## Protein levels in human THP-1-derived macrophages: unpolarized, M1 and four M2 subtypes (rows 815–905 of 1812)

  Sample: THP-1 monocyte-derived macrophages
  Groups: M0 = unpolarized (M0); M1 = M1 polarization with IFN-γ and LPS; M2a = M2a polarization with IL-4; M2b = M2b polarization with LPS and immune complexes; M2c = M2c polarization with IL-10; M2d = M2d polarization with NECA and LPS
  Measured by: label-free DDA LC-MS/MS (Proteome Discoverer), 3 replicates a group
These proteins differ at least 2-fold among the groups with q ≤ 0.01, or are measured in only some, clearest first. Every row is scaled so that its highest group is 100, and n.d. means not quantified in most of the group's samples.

| gene name | M0 | M1 | M2a | M2b | M2c | M2d |
| --- | --- | --- | --- | --- | --- | --- |
| SNUPN | 88 | 13 | 100 | 79 | 50 | 97 |
| LIMK2 | 28 | 100 | n.d. | n.d. | 26 | 10 |
| NUP35 | 83 | 71 | 50 | 100 | 24 | 97 |
| PARVG | 41 | 59 | 82 | 63 | 100 | 57 |
| HERC6 | 10 | 47 | 83 | 100 | 79 | 81 |
| ETV6 | 13 | 12 | 16 | 100 | 28 | 49 |
| TGFB1 | 42 | 97 | 98 | 95 | 100 | 86 |
| CLPTM1 | 35 | 23 | 91 | 100 | 88 | 94 |
| TUT7 | 54 | 22 | 77 | 67 | 100 | 72 |
| MVB12A | 7 | 100 | 56 | 30 | 19 | 33 |
| MICAL2 | 100 | n.d. | 39 | 11 | 15 | 13 |
| STAT5A | 21 | 100 | 46 | 40 | 37 | 62 |
| ABHD11 | 39 | 16 | 38 | 100 | 38 | 53 |
| ARRB2 | 28 | 31 | 100 | 65 | 89 | 87 |
| SERPINH1 | 47 | 68 | 87 | 80 | 100 | 75 |
| DOP1B | 80 | 30 | 100 | 27 | 96 | 17 |
| MEA1 | 29 | 100 | 26 | 36 | 25 | 37 |
| PPIE | 100 | 25 | 30 | 46 | 18 | 26 |
| EAF1 | 17 | 100 | n.d. | 18 | n.d. | 29 |
| CD84 | 53 | n.d. | 100 | n.d. | 21 | n.d. |
| ZNRF2 | 14 | 100 | n.d. | n.d. | 12 | 28 |
| SNTB1 | 32 | 63 | 61 | 100 | 90 | 98 |
| GNL1 | 30 | 80 | 100 | 78 | 75 | 87 |
| UBQLN4 | 71 | 40 | 83 | 49 | 100 | 64 |
| TOP2A | 100 | 16 | 31 | 18 | 80 | 22 |
| MLST8 | 51 | 8 | 62 | 100 | 54 | 71 |
| COX6B1 | 100 | 30 | 62 | 53 | 46 | 48 |
| BCL2L1 | n.d. | 100 | 16 | 15 | 33 | 26 |
| PSPH | 78 | 100 | 36 | 29 | 38 | 33 |
| COQ9 | 100 | 29 | 19 | 14 | 25 | 14 |
| DTYMK | 100 | 62 | 43 | 43 | 35 | 46 |
| DDX18 | 100 | 36 | 75 | 46 | 47 | 48 |
| MAFB | 100 | 13 | n.d. | 53 | n.d. | 12 |
| BLVRB | 33 | 58 | 86 | 57 | 100 | 50 |
| DLGAP4 | 24 | 60 | 100 | 58 | 70 | 96 |
| CHID1 | 43 | 55 | 84 | 80 | 100 | 86 |
| CD109 | 60 | 28 | 45 | 26 | 100 | 28 |
| NUP50 | 100 | 23 | 54 | 43 | 60 | 41 |
| PSME2 | 48 | 100 | 48 | 45 | 43 | 46 |
| SLC16A1 | 66 | 24 | 100 | 37 | 97 | 44 |
| CPQ | 12 | 50 | 61 | 88 | 84 | 100 |
| EARS2 | 10 | 100 | 57 | 40 | n.d. | 33 |
| PCYOX1L | 29 | 100 | 81 | 52 | 89 | 56 |
| GOLM2 | 13 | 49 | 54 | 63 | 100 | 87 |
| DDI2 | 31 | 57 | 63 | 52 | 45 | 100 |
| LAMP2 | 100 | 59 | 40 | 68 | 55 | 74 |
| HIKESHI | 100 | 10 | 46 | 29 | 25 | 34 |
| NFX1 | 16 | 84 | 34 | 96 | 84 | 100 |
| GRAMD1A | 8 | 60 | n.d. | 43 | n.d. | 100 |
| MAN1A2 | 63 | 9 | 46 | 19 | 90 | 100 |
| TXNRD2 | 32 | 100 | 99 | 88 | 85 | 100 |
| ADK | 100 | 47 | 70 | 54 | 55 | 43 |
| PLA2G4C | n.d. | 100 | 16 | 28 | n.d. | n.d. |
| MORC3 | 95 | 100 | 39 | 37 | 32 | 22 |
| TCIRG1 | 46 | 52 | 62 | 100 | 97 | 95 |
| RBBP7 | 100 | 44 | 53 | 44 | 53 | 44 |
| TBL1XR1 | 100 | 36 | 71 | 38 | 77 | 39 |
| TXNRD1 | 46 | 68 | 61 | 98 | 57 | 100 |
| LNPK | 54 | 43 | 100 | 31 | 96 | 33 |
| GGA3 | 26 | n.d. | 99 | 100 | n.d. | 21 |
| IFIT5 | 24 | 100 | 12 | 44 | 37 | 38 |
| DNAH5 | 23 | 100 | 35 | 26 | 25 | 25 |
| RASAL2 | 28 | 74 | 100 | 58 | 68 | 68 |
| SLC38A10 | 100 | 19 | 15 | 15 | 14 | 14 |
| RCC2 | 100 | 58 | 49 | 47 | 46 | 52 |
| RIOK3 | 86 | 100 | 38 | 31 | 12 | 21 |
| CLIC4 | 45 | 100 | 55 | 79 | 58 | 77 |
| AGAP2 | 100 | 21 | 39 | 24 | 52 | 25 |
| PNP | 47 | 87 | 79 | 87 | 100 | 84 |
| PRCP | 55 | 19 | 64 | 80 | 100 | 91 |
| GTF2I | 100 | 40 | 63 | 63 | 55 | 66 |
| S100A6 | 41 | 59 | 77 | 69 | 61 | 100 |
| RPL9 | 38 | 80 | 100 | 81 | 79 | 90 |
| RANBP10 | 100 | 18 | 86 | 79 | 54 | 89 |
| IGF2 | 22 | 100 | 19 | n.d. | n.d. | 60 |
| MCMBP | 100 | 29 | 30 | 33 | 40 | 50 |
| HGH1 | 39 | 14 | 100 | 24 | 40 | 19 |
| SRSF5 | 100 | 53 | 43 | 60 | 40 | 45 |
| DENND10 | 86 | 18 | 12 | 19 | 100 | 22 |
| HLA-B | 44 | 100 | 45 | 34 | 33 | 40 |
| BID | 37 | 65 | 55 | 80 | 61 | 100 |
| VWA5A | 13 | 41 | 100 | 71 | 79 | 80 |
| MAPK1 | 50 | 41 | 93 | 100 | 83 | 77 |
| CNOT2 | 50 | 30 | 14 | 42 | 100 | 45 |
| HMGCS1 | 40 | 75 | 100 | 67 | 70 | 83 |
| DHX38 | 63 | 17 | 45 | 53 | 45 | 100 |
| AGMAT | 100 | 37 | 14 | n.d. | 34 | 14 |
| PTPRC | 61 | 63 | 100 | 44 | 95 | 46 |
| TOP1 | 83 | 100 | 58 | 60 | 47 | 55 |
| SKAP2 | 82 | 21 | 65 | 22 | 100 | 13 |
| PRPF3 | 100 | 34 | 43 | 33 | 43 | 28 |